**Proteome of human bone marrow reticulocytes, circulating reticulocytes and erythrocytes (rows 1–323 of 646)**

Red blood cells form in the bone marrow. There, erythroblasts expel their nucleus and become immature reticulocytes, which enter the blood and mature into erythrocytes. During this maturation they progressively lose ribosomes, mitochondria and the transferrin receptor. Here, reticulocytes isolated from bone marrow are compared with reticulocytes and erythrocytes purified from peripheral blood, using label-free quantification of whole-cell lysates.

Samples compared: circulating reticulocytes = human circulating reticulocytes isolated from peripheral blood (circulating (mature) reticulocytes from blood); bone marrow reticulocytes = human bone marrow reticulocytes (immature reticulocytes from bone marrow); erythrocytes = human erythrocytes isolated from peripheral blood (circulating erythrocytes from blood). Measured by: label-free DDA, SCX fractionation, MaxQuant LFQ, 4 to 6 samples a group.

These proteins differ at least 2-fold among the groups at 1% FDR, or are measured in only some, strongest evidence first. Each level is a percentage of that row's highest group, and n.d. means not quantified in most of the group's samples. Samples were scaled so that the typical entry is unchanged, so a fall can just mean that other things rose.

| Symbol | Protein id | Name | circulating reticulocytes | bone marrow reticulocytes | erythrocytes |
| --- | --- | --- | --- | --- | --- |
| EEF1A1/EEF1A1P5/EEF1A2 | P68104 | Elongation factor 1-alpha 1 | 43 | 100 | <1 |
| EEF2 | P13639 | Elongation factor 2 | 100 | 73 | <1 |
| TUBA1B | P68363 | Tubulin alpha-1B chain | 29 | 100 | <1 |
| RPLP0/RPLP0P6 | P05388 | Large ribosomal subunit protein uL10 | 89 | 100 | <1 |
| EIF4G1 | Q04637 | Eukaryotic translation initiation factor 4 gamma 1 | 20 | 100 | <1 |
| IDH2 | P48735 | Isocitrate dehydrogenase [NADP], mitochondrial | 1 | 100 | <1 |
| HADHA | P40939 | Trifunctional enzyme subunit alpha, mitochondrial | <1 | 100 | n.d. |
| SARS1 | P49591 | Serine--tRNA ligase, cytoplasmic | 52 | 100 | <1 |
| PTMA | P06454 | Prothymosin alpha | 100 | 87 | <1 |
| TFRC | P02786 | Transferrin receptor protein 1 | <1 | 100 | n.d. |
| HSPA9 | P38646 | Stress-70 protein, mitochondrial | <1 | 100 | n.d. |
| ACTN4 | O43707 | Alpha-actinin-4 | <1 | 100 | <1 |
| NACA | Q13765 | Nascent polypeptide-associated complex subunit alpha | 41 | 100 | 2 |
| HSPD1 | P10809 | 60 kDa heat shock protein, mitochondrial | 3 | 100 | <1 |
| MYH10 | P35580 | Myosin-10 | <1 | 100 | <1 |
| ATP5F1A | P25705 | ATP synthase F(1) complex subunit alpha, mitochondrial | 1 | 100 | <1 |
| OAT | P04181 | Ornithine aminotransferase, mitochondrial | <1 | 100 | n.d. |
| ACO2 | Q99798 | Aconitate hydratase, mitochondrial | <1 | 100 | n.d. |
| TUBB4B | P68371 | Tubulin beta-4B chain | 75 | 100 | 2 |
| RPLP2 | P05387 | Large ribosomal subunit protein P2 | 62 | 100 | 2 |
| AARS1 | P49588 | Alanine--tRNA ligase, cytoplasmic | 100 | 99 | 1 |
| RPL3 | P39023 | Large ribosomal subunit protein uL3 | <1 | 100 | n.d. |
| CPOX | P36551 | Oxygen-dependent coproporphyrinogen-III oxidase, mitochondrial | 3 | 100 | n.d. |
| RPL4 | P36578 | Large ribosomal subunit protein uL4 | 1 | 100 | n.d. |
| IMMT | Q16891 | MICOS complex subunit MIC60 | <1 | 100 | n.d. |
| PFN1 | P07737 | Profilin-1 | 5 | 100 | 3 |
| ATP5F1B | P06576 | ATP synthase F(1) complex subunit beta, mitochondrial | 1 | 100 | n.d. |
| STMN1 | P16949 | Stathmin | 100 | 38 | 1 |
| TLN1 | Q9Y490 | Talin-1 | 76 | 100 | 3 |
| EIF5B | O60841 | Eukaryotic translation initiation factor 5B | 2 | 100 | n.d. |
| MDH2 | P40926 | Malate dehydrogenase, mitochondrial | 2 | 100 | n.d. |
| CAD | P27708 | Multifunctional protein CAD | 100 | 55 | 4 |
| TPT1 | P13693 | Translationally-controlled tumor protein | 100 | 98 | 5 |
| FARSB | Q9NSD9 | Phenylalanine--tRNA ligase beta subunit | 100 | 59 | 3 |
| HBM | Q6B0K9 | Hemoglobin subunit mu | 61 | 100 | 2 |
| ACSL6 | Q9UKU0 | Long-chain-fatty-acid--CoA ligase 6 | 5 | 100 | 4 |
| FTH1 | P02794 | Ferritin heavy chain | 2 | 100 | 4 |
| RPS8 | P62241 | Small ribosomal subunit protein eS8 | 5 | 100 | n.d. |
| HSPE1 | P61604 | 10 kDa heat shock protein, mitochondrial | 3 | 100 | n.d. |
| VPS35 | Q96QK1 | Vacuolar protein sorting-associated protein 35 | 2 | 100 | 1 |
| FECH | P22830 | Ferrochelatase, mitochondrial | 2 | 100 | n.d. |
| EEF1D | P29692 | Elongation factor 1-delta | 35 | 100 | <1 |
| GSPT1 | P15170 | Eukaryotic peptide chain release factor GTP-binding subunit ERF3A | 49 | 100 | 5 |
| EPS15 | P42566 | Epidermal growth factor receptor substrate 15 | 12 | 100 | 4 |
| FKBP3 | Q00688 | Peptidyl-prolyl cis-trans isomerase FKBP3 | 100 | 80 | 8 |
| EIF2S2 | P20042 | Eukaryotic translation initiation factor 2 subunit 2 | 64 | 100 | 5 |
| MAP2K3 | P46734 | Dual specificity mitogen-activated protein kinase kinase 3 | 100 | 85 | 6 |
| TARS1 | P26639 | Threonine--tRNA ligase 1, cytoplasmic | 100 | 74 | 3 |
| TMCC2 | O75069 | Transmembrane and coiled-coil domains protein 2 | 1 | 100 | n.d. |
| NCAPD2 | Q15021 | Condensin complex subunit 1 | 3 | 100 | n.d. |
| GART | P22102 | Trifunctional purine biosynthetic protein adenosine-3 | 100 | 91 | 6 |
| YBX1 | P67809 | Y-box-binding protein 1 | 47 | 100 | 3 |
| HBD | P02042 | Hemoglobin subunit delta | 52 | 7 | 100 |
| RPL18 | Q07020 | Large ribosomal subunit protein eL18 | 2 | 100 | n.d. |
| RPS7 | P62081 | Small ribosomal subunit protein eS7 | 8 | 100 | n.d. |
| AP2M1 | Q96CW1 | AP-2 complex subunit mu | 33 | 100 | 6 |
| PABPC1 | P11940 | Polyadenylate-binding protein 1 | 35 | 100 | 2 |
| RPS6 | P62753 | Small ribosomal subunit protein eS6 | 4 | 100 | n.d. |
| RPS10/RPS10P5 | P46783 | Small ribosomal subunit protein eS10 | 9 | 100 | n.d. |
| SOD1 | P00441 | Superoxide dismutase [Cu-Zn] | 40 | 10 | 100 |
| SLC14A1 | Q13336 | Urea transporter 1 | 59 | 8 | 100 |
| BAG6 | P46379 | Large proline-rich protein BAG6 | 100 | 55 | 8 |
| HSP90B1 | P14625 | Endoplasmin | 4 | 100 | n.d. |
| AP1B1 | Q10567 | AP-1 complex subunit beta-1 | 43 | 100 | 11 |
| OSBP2 | Q969R2 | Oxysterol-binding protein 2 | 53 | 100 | 7 |
| RRM1 | P23921 | Ribonucleoside-diphosphate reductase large subunit | 50 | 100 | 6 |
| ACTA1/ACTC1/ACTG2/… | P68133 | Actin, alpha skeletal muscle | 5 | 100 | 5 |
| SYNCRIP | O60506 | Heterogeneous nuclear ribonucleoprotein Q | 23 | 100 | 6 |
| TNS1 | Q9HBL0 | Tensin-1 | 69 | 100 | 9 |
| GCN1 | Q92616 | Stalled ribosome sensor GCN1 | 7 | 100 | n.d. |
| Mgu | P10746 | Uroporphyrinogen-III synthase | 100 | 36 | 7 |
| RPS4X | P62701 | Small ribosomal subunit protein eS4, X isoform | 7 | 100 | n.d. |
| EIF1B | O60739 | Eukaryotic translation initiation factor 1b | 9 | 100 | n.d. |
| LXN | Q9BS40 | Latexin | 43 | 9 | 100 |
| EHBP1L1 | Q8N3D4 | EH domain-binding protein 1-like protein 1 | 35 | 100 | 9 |
| HNRNPK | P61978 | Heterogeneous nuclear ribonucleoprotein K | 89 | 100 | 11 |
| RPL18A | Q02543 | Large ribosomal subunit protein eL20 | 6 | 100 | n.d. |
| CCNDBP1 | O95273 | Cyclin-D1-binding protein 1 | 100 | 32 | 7 |
| EIF2A | Q9BY44 | Eukaryotic translation initiation factor 2A | 11 | 100 | n.d. |
| S100A6 | P06703 | Protein S100-A6 | 36 | 9 | 100 |
| HBS1L | Q9Y450 | HBS1-like protein | 30 | 100 | 7 |
| AP2A1 | O95782 | AP-2 complex subunit alpha-1 | 68 | 100 | 12 |
| LDHB | P07195 | L-lactate dehydrogenase B chain | 52 | 16 | 100 |
| ABHD14B | Q96IU4 | Putative protein-lysine deacylase ABHD14B | 50 | 9 | 100 |
| RPS16 | P62249 | Small ribosomal subunit protein uS9 | 7 | 100 | n.d. |
| UCHL3 | P15374 | Ubiquitin carboxyl-terminal hydrolase isozyme L3 | 62 | 16 | 100 |
| PTRHD1 | Q6GMV3 | Putative peptidyl-tRNA hydrolase PTRHD1 | 29 | 3 | 100 |
| RPL9 | P32969 | Large ribosomal subunit protein uL6 | 4 | 100 | n.d. |
| RNH1 | P13489 | Ribonuclease inhibitor | 58 | 14 | 100 |
| VDAC3 | Q9Y277 | Non-selective voltage-gated ion channel VDAC3 | 10 | 100 | n.d. |
| AP2S1 | P53680 | AP-2 complex subunit sigma | 38 | 100 | 5 |
| RPS18 | P62269 | Small ribosomal subunit protein uS13 | 8 | 100 | n.d. |
| RPS2 | P15880 | Small ribosomal subunit protein uS5 | 5 | 100 | n.d. |
| TLN2 | Q9Y4G6 | Talin-2 | 73 | 100 | 8 |
| PCBP1 | Q15365 | Poly(rC)-binding protein 1 | 100 | 59 | 13 |
| CLTC | Q00610 | Clathrin heavy chain 1 | 33 | 100 | 8 |
| NME1 | P15531 | Nucleoside diphosphate kinase A | 50 | 15 | 100 |
| PDAP1 | Q13442 | 28 kDa heat- and acid-stable phosphoprotein | 100 | 96 | 8 |
| RPS3 | P23396 | Small ribosomal subunit protein uS3 | 15 | 100 | n.d. |
| CDV3 | Q9UKY7 | Protein CDV3 homolog | 57 | 100 | 11 |
| RPL10A | P62906 | Large ribosomal subunit protein uL1 | 11 | 100 | n.d. |
| PI4K2A | Q9BTU6 | Phosphatidylinositol 4-kinase type 2-alpha | 8 | 100 | n.d. |
| AHCY | P23526 | Adenosylhomocysteinase | 47 | 14 | 100 |
| DCAF11 | Q8TEB1 | DDB1- and CUL4-associated factor 11 | 95 | 100 | 9 |
| TTLL12 | Q14166 | Tubulin--tyrosine ligase-like protein 12 | 73 | 100 | 8 |
| CSNK2A1/CSNK2A3 | P68400 | Casein kinase II subunit alpha | 49 | 100 | 13 |
| GGCT | O75223 | Gamma-glutamylcyclotransferase | 33 | 12 | 100 |
| RPL26/RPL26L1 | P61254 | Large ribosomal subunit protein uL24 | 11 | 100 | n.d. |
| HBB | P68871 | Hemoglobin subunit beta | 49 | 13 | 100 |
| VBP1 | P61758 | Prefoldin subunit 3 | 100 | 73 | 14 |
| RPS17 | P08708 | Small ribosomal subunit protein eS17 | 15 | 100 | n.d. |
| EIF2S3/EIF2S3B | P41091 | Eukaryotic translation initiation factor 2 subunit 3 | 100 | 55 | 16 |
| RPS3A | P61247 | Small ribosomal subunit protein eS1 | 16 | 100 | n.d. |
| MYL12A/MYL12B/MYL9 | P19105 | Myosin regulatory light chain 12A | 15 | 100 | 11 |
| PARK7 | Q99497 | Parkinson disease protein 7 | 48 | 19 | 100 |
| TUBB | P07437 | Tubulin beta chain | 17 | 100 | n.d. |
| PRDX2 | P32119 | Peroxiredoxin-2 | 49 | 20 | 100 |
| GYPA | P02724 | Glycophorin-A | 19 | 88 | 100 |
| FLOT2 | Q14254 | Flotillin-2 | 50 | 19 | 100 |
| RPL35A | P18077 | Large ribosomal subunit protein eL33 | 13 | 100 | n.d. |
| PGM2 | Q96G03 | Phosphopentomutase | 38 | 18 | 100 |
| DMTN | Q08495 | Dematin | 46 | 19 | 100 |
| ALDH9A1 | P49189 | 4-trimethylaminobutyraldehyde dehydrogenase | 54 | 20 | 100 |
| MYL4 | P12829 | Myosin light chain 4 | 36 | 100 | 11 |
| SLC1A5 | Q15758 | Neutral amino acid transporter B(0) | 14 | 100 | n.d. |
| PSMB7 | Q99436 | Proteasome subunit beta type-7 | 62 | 15 | 100 |
| LSM2 | Q9Y333 | U6 snRNA-associated Sm-like protein LSm2 | 28 | 100 | 11 |
| LANCL1 | O43813 | Glutathione S-transferase LANCL1 | 56 | 12 | 100 |
| DBI | P07108 | Acyl-CoA-binding protein | 27 | 10 | 100 |
| MOB1B/MOB1A | Q7L9L4 | MOB kinase activator 1B | 23 | 100 | 11 |
| RPS20 | P60866 | Small ribosomal subunit protein uS10 | 15 | 100 | n.d. |
| RACK1 | P63244 | Small ribosomal subunit protein RACK1 | 23 | 100 | n.d. |
| PSMB6 | P28072 | Proteasome subunit beta type-6 | 79 | 17 | 100 |
| DNAJB2 | P25686 | DnaJ homolog subfamily B member 2 | 54 | 19 | 100 |
| EIF2S1 | P05198 | Eukaryotic translation initiation factor 2 subunit 1 | 96 | 100 | 20 |
| HARS1 | P12081 | Histidine--tRNA ligase, cytoplasmic | 49 | 100 | 14 |
| GARS1 | P41250 | Glycine--tRNA ligase | 9 | 100 | n.d. |
| CMBL | Q96DG6 | Carboxymethylenebutenolidase homolog | 65 | 12 | 100 |
| HSP90AB1 | P08238 | Heat shock protein HSP 90-beta | 45 | 100 | 19 |
| BTF3 | P20290 | Transcription factor BTF3 | 14 | 100 | n.d. |
| NARS1 | O43776 | Asparagine--tRNA ligase, cytoplasmic | 18 | 100 | n.d. |
| MTHFD1 | P11586 | C-1-tetrahydrofolate synthase, cytoplasmic | 100 | 79 | 22 |
| GSTO1 | P78417 | Glutathione S-transferase omega-1 | 32 | 15 | 100 |
| RPS14 | P62263 | Small ribosomal subunit protein uS11 | 20 | 100 | n.d. |
| GNG5 | P63218 | Guanine nucleotide-binding protein G(I)/G(S)/G(O) subunit gamma-5 | 100 | 9 | 64 |
| PGAM1 | P18669 | Phosphoglycerate mutase 1 | 52 | 19 | 100 |
| EDC4 | Q6P2E9 | Enhancer of mRNA-decapping protein 4 | 13 | 100 | n.d. |
| PRDX1 | Q06830 | Peroxiredoxin-1 | 41 | 22 | 100 |
| PDIA3 | P30101 | Protein disulfide-isomerase A3 | 17 | 100 | 12 |
| STIP1 | P31948 | Stress-induced-phosphoprotein 1 | 68 | 22 | 100 |
| CAPZB | P47756 | F-actin-capping protein subunit beta | 71 | 21 | 100 |
| RPL23 | P62829 | Large ribosomal subunit protein uL14 | 17 | 100 | n.d. |
| G3BP1 | Q13283 | Ras GTPase-activating protein-binding protein 1 | 18 | 100 | n.d. |
| PURA | Q00577 | Transcriptional activator protein Pur-alpha | 46 | 100 | 13 |
| IPO5 | O00410 | Importin-5 | 83 | 100 | 21 |
| ADPRS | Q9NX46 | ADP-ribosylhydrolase ARH3 | 22 | 15 | 100 |
| RPL7 | P18124 | Large ribosomal subunit protein uL30 | 14 | 100 | n.d. |
| FLOT1 | O75955 | Flotillin-1 | 45 | 23 | 100 |
| METAP2 | P50579 | Methionine aminopeptidase 2 | 19 | 100 | n.d. |
| STAT5B/STAT5A | P51692 | Signal transducer and activator of transcription 5B | 100 | 48 | 17 |
| MYH9 | P35579 | Myosin-9 | 23 | 100 | 25 |
| TPM3 | P06753 | Tropomyosin alpha-3 chain | 41 | 22 | 100 |
| PSME2 | Q9UL46 | Proteasome activator complex subunit 2 | 59 | 17 | 100 |
| COPA | P53621 | Coatomer subunit alpha | 13 | 100 | n.d. |
| ABCE1 | P61221 | ATP-binding cassette sub-family E member 1 | 78 | 100 | 15 |
| EIF3B | P55884 | Eukaryotic translation initiation factor 3 subunit B | 18 | 100 | n.d. |
| HNRNPF | P52597 | Heterogeneous nuclear ribonucleoprotein F | 100 | 81 | 18 |
| CPPED1 | Q9BRF8 | Serine/threonine-protein phosphatase CPPED1 | 66 | 20 | 100 |
| PRDX3 | P30048 | Thioredoxin-dependent peroxide reductase, mitochondrial | 16 | 100 | n.d. |
| FABP5 | Q01469 | Fatty acid-binding protein 5 | 49 | 21 | 100 |
| OPTN | Q96CV9 | Optineurin | 100 | 64 | 12 |
| BPGM | P07738 | Bisphosphoglycerate mutase | 40 | 18 | 100 |
| EPB41 | P11171 | Protein 4.1 | 64 | 29 | 100 |
| ADRM1 | Q16186 | Proteasomal ubiquitin receptor ADRM1 | 100 | 22 | 25 |
| MTAP | Q13126 | S-methyl-5'-thioadenosine phosphorylase | 33 | 22 | 100 |
| HNRNPH1 | P31943 | Heterogeneous nuclear ribonucleoprotein H | 100 | 91 | 21 |
| RBX1 | P62877 | E3 ubiquitin-protein ligase RBX1 | 100 | 20 | 95 |
| SUGT1 | Q9Y2Z0 | Protein SGT1 homolog | 100 | 45 | 24 |
| EIF2B2 | P49770 | Translation initiation factor eIF2B subunit beta | 100 | 27 | 24 |
| HSPA5 | P11021 | Endoplasmic reticulum chaperone BiP | 24 | 100 | 18 |
| PFDN2 | Q9UHV9 | Prefoldin subunit 2 | 60 | 100 | 19 |
| TPI1 | P60174 | Triosephosphate isomerase | 60 | 25 | 100 |
| XPO7 | Q9UIA9 | Exportin-7 | 100 | 67 | 28 |
| ALDH1A1 | P00352 | Aldehyde dehydrogenase 1A1 | 41 | 23 | 100 |
| CIP2A | Q8TCG1 | Protein CIP2A | 13 | 100 | n.d. |
| AHSP | Q9NZD4 | Alpha-hemoglobin-stabilizing protein | 100 | 71 | 19 |
| G6PD | P11413 | Glucose-6-phosphate 1-dehydrogenase | 90 | 28 | 100 |
| ACP1 | P24666 | Low molecular weight phosphotyrosine protein phosphatase | 45 | 22 | 100 |
| S100A4 | P26447 | Protein S100-A4 | 57 | 20 | 100 |
| EPRS1 | P07814 | Bifunctional glutamate/proline--tRNA ligase | 19 | 100 | 13 |
| CACYBP | Q9HB71 | Calcyclin-binding protein | 17 | 100 | n.d. |
| PRDX5 | P30044 | Peroxiredoxin-5, mitochondrial | 100 | 77 | 28 |
| UROD | P06132 | Uroporphyrinogen decarboxylase | 85 | 100 | 19 |
| LAMTOR1 | Q6IAA8 | Ragulator complex protein LAMTOR1 | 21 | 100 | n.d. |
| NCAPH | Q15003 | Condensin complex subunit 2 | 22 | 100 | n.d. |
| TXN | P10599 | Thioredoxin | 52 | 19 | 100 |
| SLK | Q9H2G2 | STE20-like serine/threonine-protein kinase | 55 | 100 | 15 |
| EHD1 | Q9H4M9 | EH domain-containing protein 1 | 60 | 100 | 23 |
| EIF3J | O75822 | Eukaryotic translation initiation factor 3 subunit J | 100 | 37 | 11 |
| SMC4 | Q9NTJ3 | Structural maintenance of chromosomes protein 4 | 22 | 100 | n.d. |
| PGD | P52209 | 6-phosphogluconate dehydrogenase, decarboxylating | 60 | 26 | 100 |
| PPME1 | Q9Y570 | Protein phosphatase methylesterase 1 | 100 | 81 | 29 |
| GFUS | Q13630 | GDP-L-fucose synthase | 57 | 22 | 100 |
| QDPR | P09417 | Dihydropteridine reductase | 36 | 17 | 100 |
| EEF1B2 | P24534 | Elongation factor 1-beta | 15 | 100 | n.d. |
| CLIC2 | O15247 | Chloride intracellular channel protein 2 | 49 | 100 | 17 |
| UBE2V1 | Q13404 | Ubiquitin-conjugating enzyme E2 variant 1 | 66 | 14 | 100 |
| EIF3K | Q9UBQ5 | Eukaryotic translation initiation factor 3 subunit K | 19 | 100 | n.d. |
| RPL13A/RPL13AP3 | P40429 | Large ribosomal subunit protein uL13 | 13 | 100 | n.d. |
| LSM14A | Q8ND56 | Protein LSM14 homolog A | 18 | 100 | n.d. |
| LDHA | P00338 | L-lactate dehydrogenase A chain | 46 | 27 | 100 |
| RARS1 | P54136 | Arginine--tRNA ligase, cytoplasmic | 56 | 100 | 19 |
| PSMD6 | Q15008 | 26S proteasome non-ATPase regulatory subunit 6 | 100 | 28 | 62 |
| AP2B1 | P63010 | AP-2 complex subunit beta | 60 | 100 | 28 |
| EDF1 | O60869 | Endothelial differentiation-related factor 1 | 21 | 100 | n.d. |
| RPL17 | P18621 | Large ribosomal subunit protein uL22 | 22 | 100 | n.d. |
| NT5C3A | Q9H0P0 | Cytosolic 5'-nucleotidase 3A | 100 | 71 | 22 |
| GDI1 | P31150 | Rab GDP dissociation inhibitor alpha | 52 | 20 | 100 |
| PLAA | Q9Y263 | Phospholipase A-2-activating protein | 100 | 84 | 18 |
| SPTA1 | P02549 | Spectrin alpha chain, erythrocytic 1 | 48 | 31 | 100 |
| NSF | P46459 | Vesicle-fusing ATPase | 37 | 25 | 100 |
| BCL2L1 | Q07817 | Bcl-2-like protein 1 | 20 | 100 | n.d. |
| AHSA1 | O95433 | Activator of 90 kDa heat shock protein ATPase homolog 1 | 59 | 100 | 20 |
| ZC3HAV1 | Q7Z2W4 | Zinc finger CCCH-type antiviral protein 1 | 57 | 100 | 20 |
| SEC22B | O75396 | Vesicle-trafficking protein SEC22b | 39 | 100 | 21 |
| TKFC | Q3LXA3 | Triokinase/FMN cyclase | 56 | 28 | 100 |
| GPCPD1 | Q9NPB8 | Glycerophosphocholine phosphodiesterase GPCPD1 | 29 | 100 | n.d. |
| ATL3 | Q6DD88 | Atlastin-3 | 26 | 100 | 17 |
| ZW10 | O43264 | Centromere/kinetochore protein zw10 homolog | 16 | 100 | n.d. |
| PTBP1 | P26599 | Polypyrimidine tract-binding protein 1 | 35 | 100 | 15 |
| MDH1 | P40925 | Malate dehydrogenase, cytoplasmic | 61 | 32 | 100 |
| SMC2 | O95347 | Structural maintenance of chromosomes protein 2 | 25 | 100 | n.d. |
| UBE2N | P61088 | Ubiquitin-conjugating enzyme E2 N | 45 | 26 | 100 |
| MAP2K2 | P36507 | Dual specificity mitogen-activated protein kinase kinase 2 | 100 | 34 | 25 |
| CTPS1 | P17812 | CTP synthase 1 | 100 | 62 | 20 |
| RPSA/RPSA2 | P08865 | Small ribosomal subunit protein uS2 | 42 | 100 | n.d. |
| CAPNS1 | P04632 | Calpain small subunit 1 | 54 | 19 | 100 |
| GSTM3 | P21266 | Glutathione S-transferase Mu 3 | n.d. | 100 | 19 |
| NAP1L1 | P55209 | Nucleosome assembly protein 1-like 1 | 39 | 100 | 26 |
| RPL38 | P63173 | Large ribosomal subunit protein eL38 | 25 | 100 | n.d. |
| ARHGDIB | P52566 | Rho GDP-dissociation inhibitor 2 | 49 | 21 | 100 |
| USP14 | P54578 | Ubiquitin carboxyl-terminal hydrolase 14 | 68 | 32 | 100 |
| MARS1 | P56192 | Methionine--tRNA ligase, cytoplasmic | 15 | 100 | n.d. |
| GOT1 | P17174 | Aspartate aminotransferase, cytoplasmic | 51 | 29 | 100 |
| CAT | P04040 | Catalase | 48 | 25 | 100 |
| AKR7A2 | O43488 | Aflatoxin B1 aldehyde reductase member 2 | 33 | 20 | 100 |
| HMBS | P08397 | Porphobilinogen deaminase | 100 | 88 | 24 |
| ATG4B | Q9Y4P1 | Cysteine protease ATG4B | 78 | 100 | 26 |
| DDB1 | Q16531 | DNA damage-binding protein 1 | 100 | 92 | 34 |
| LARP1 | Q6PKG0 | La-related protein 1 | 28 | 100 | n.d. |
| TKT | P29401 | Transketolase | 43 | 26 | 100 |
| HYPK | Q9NX55 | Huntingtin-interacting protein K | 27 | 100 | n.d. |
| EIF3A | Q14152 | Eukaryotic translation initiation factor 3 subunit A | 28 | 100 | n.d. |
| CBR1 | P16152 | Carbonyl reductase [NADPH] 1 | 43 | 28 | 100 |
| CALM3/CALM2/CALM1 | P0DP25 | Calmodulin-3 | 100 | 63 | 33 |
| TBCA | O75347 | Tubulin-specific chaperone A | 54 | 28 | 100 |
| RAD23A | P54725 | UV excision repair protein RAD23 homolog A | 46 | 26 | 100 |
| MYL6 | P60660 | Myosin light polypeptide 6 | 28 | 100 | 32 |
| PCMT1 | P22061 | Protein-L-isoaspartate(D-aspartate) O-methyltransferase | 64 | 25 | 100 |
| AQP1 | P29972 | Aquaporin-1 | 38 | 100 | 23 |
| CA1 | P00915 | Carbonic anhydrase 1 | 45 | 28 | 100 |
| SNX5 | Q9Y5X3 | Sorting nexin-5 | 47 | 100 | 17 |
| EIF3D | O15371 | Eukaryotic translation initiation factor 3 subunit D | 24 | 100 | n.d. |
| ARHGDIA | P52565 | Rho GDP-dissociation inhibitor 1 | 39 | 25 | 100 |
| COPZ1 | P61923 | Coatomer subunit zeta-1 | 26 | 100 | 19 |
| XRCC6 | P12956 | X-ray repair cross-complementing protein 6 | 19 | 100 | n.d. |
| CAPN1 | P07384 | Calpain-1 catalytic subunit | 57 | 30 | 100 |
| HBA1 | P69905 | Hemoglobin subunit alpha | 54 | 21 | 100 |
| MAP3K20 | Q9NYL2 | Mitogen-activated protein kinase kinase kinase 20 | 29 | 100 | n.d. |
| PRPS1 | P60891 | Ribose-phosphate pyrophosphokinase 1 | 76 | 29 | 100 |
| COPG1 | Q9Y678 | Coatomer subunit gamma-1 | 25 | 100 | n.d. |
| CYB5R3 | P00387 | NADH-cytochrome b5 reductase 3 | 29 | 100 | 34 |
| RPL22 | P35268 | Large ribosomal subunit protein eL22 | 25 | 100 | n.d. |
| FOXO3 | O43524 | Forkhead box protein O3 | 21 | 100 | n.d. |
| TESC | Q96BS2 | Calcineurin B homologous protein 3 | 28 | 100 | n.d. |
| PPP5C | P53041 | Serine/threonine-protein phosphatase 5 | 36 | 16 | 100 |
| PRMT5 | O14744 | Protein arginine N-methyltransferase 5 | 64 | 28 | 100 |
| GYPC | P04921 | Glycophorin-C | 17 | 100 | 54 |
| CANX | P27824 | Calnexin | 23 | 100 | 36 |
| UBE2K | P61086 | Ubiquitin-conjugating enzyme E2 K | 100 | 34 | 95 |
| PSMA4 | P25789 | Proteasome subunit alpha type-4 | 62 | 28 | 100 |
| HSPH1 | Q92598 | Heat shock protein 105 kDa | 63 | 100 | 26 |
| YWHAH | Q04917 | 14-3-3 protein eta | 100 | 81 | 27 |
| RAB1B | Q9H0U4 | Ras-related protein Rab-1B | 30 | 100 | 20 |
| SPTB | P11277 | Spectrin beta chain, erythrocytic | 55 | 37 | 100 |
| GMPS | P49915 | GMP synthase [glutamine-hydrolyzing] | 62 | 100 | 29 |
| ATG4A | Q8WYN0 | Cysteine protease ATG4A | 99 | 100 | 17 |
| RFESD | Q8TAC1 | Rieske domain-containing protein | 54 | 26 | 100 |
| ALDH16A1 | Q8IZ83 | Aldehyde dehydrogenase family 16 member A1 | 62 | 18 | 100 |
| PSMA7 | O14818 | Proteasome subunit alpha type-7 | 51 | 33 | 100 |
| NECAP2 | Q9NVZ3 | Adaptin ear-binding coat-associated protein 2 | 49 | 100 | 24 |
| MAPRE1 | Q15691 | Microtubule-associated protein RP/EB family member 1 | 53 | 100 | 29 |
| DARS1 | P14868 | Aspartate--tRNA ligase, cytoplasmic | 27 | 100 | 38 |
| ADD2 | P35612 | Beta-adducin | 57 | 35 | 100 |
| MSN | P26038 | Moesin | 47 | 29 | 100 |
| GBF1 | Q92538 | Golgi-specific brefeldin A-resistance guanine nucleotide exchange factor 1 | 23 | 100 | n.d. |
| MTPN | P58546 | Myotrophin | 43 | 15 | 100 |
| TGM2 | P21980 | Protein-glutamine gamma-glutamyltransferase 2 | 58 | 37 | 100 |
| EIF3C/EIF3CL | Q99613 | Eukaryotic translation initiation factor 3 subunit C | 25 | 100 | n.d. |
| TSG101 | Q99816 | Tumor susceptibility gene 101 protein | 56 | 100 | 23 |
| TXNL1 | O43396 | Thioredoxin-like protein 1 | 90 | 100 | 36 |
| PSMB5 | P28074 | Proteasome subunit beta type-5 | 61 | 29 | 100 |
| APEH | P13798 | Acylamino-acid-releasing enzyme | 52 | 33 | 100 |
| GPS1 | Q13098 | COP9 signalosome complex subunit 1 | 66 | 27 | 100 |
| FLCN | Q8NFG4 | Folliculin | 20 | 100 | n.d. |
| EIF2B1 | Q14232 | Translation initiation factor eIF2B subunit alpha | 98 | 100 | 27 |
| PRDX6 | P30041 | Peroxiredoxin-6 | 45 | 34 | 100 |
| CCT8 | P50990 | T-complex protein 1 subunit theta | 100 | 38 | 57 |
| RAB7A | P51149 | Ras-related protein Rab-7a | 32 | 100 | 30 |
| UGP2 | Q16851 | UTP--glucose-1-phosphate uridylyltransferase | 60 | 32 | 100 |
| EIF6 | P56537 | Eukaryotic translation initiation factor 6 | 53 | 25 | 100 |
| ACTR1A | P61163 | Alpha-centractin | 31 | 100 | 28 |
| PARVB | Q9HBI1 | Beta-parvin | 28 | 100 | n.d. |
| EIF4A1 | P60842 | Eukaryotic initiation factor 4A-I | 100 | 70 | 32 |
| FERMT3 | Q86UX7 | Fermitin family homolog 3 | 35 | 100 | 26 |
| TUBB2A/TUBB2B | Q13885 | Tubulin beta-2A chain | 30 | 100 | n.d. |
| CD2AP | Q9Y5K6 | CD2-associated protein | 21 | 100 | n.d. |
| FKBP1A | P62942 | Peptidyl-prolyl cis-trans isomerase FKBP1A | 46 | 24 | 100 |
| STK24 | Q9Y6E0 | Serine/threonine-protein kinase 24 | 77 | 100 | 23 |
| UBA1 | P22314 | Ubiquitin-like modifier-activating enzyme 1 | 52 | 37 | 100 |
| ARMC8 | Q8IUR7 | Armadillo repeat-containing protein 8 | 23 | 100 | n.d. |
| DYNC1LI1 | Q9Y6G9 | Cytoplasmic dynein 1 light intermediate chain 1 | 27 | 100 | n.d. |
| ADD1 | P35611 | Alpha-adducin | 50 | 35 | 100 |

Mitochondrial proteins such as HADHA, ACO2, HSPA9, MDH2 and ATP5F1B, the transferrin receptor TFRC, the heme-synthesis enzyme CPOX and ribosomal proteins like RPL3 and RPL4 are highest in bone marrow reticulocytes. They are very low in circulating reticulocytes and not detected in erythrocytes, which fits the clearance of organelles and iron uptake machinery as the cells mature. The bone marrow cells came from different donors than the blood cells and were processed years later. Histones were detected only in the bone marrow preparations, so some nucleated cells or expelled nuclei may be present.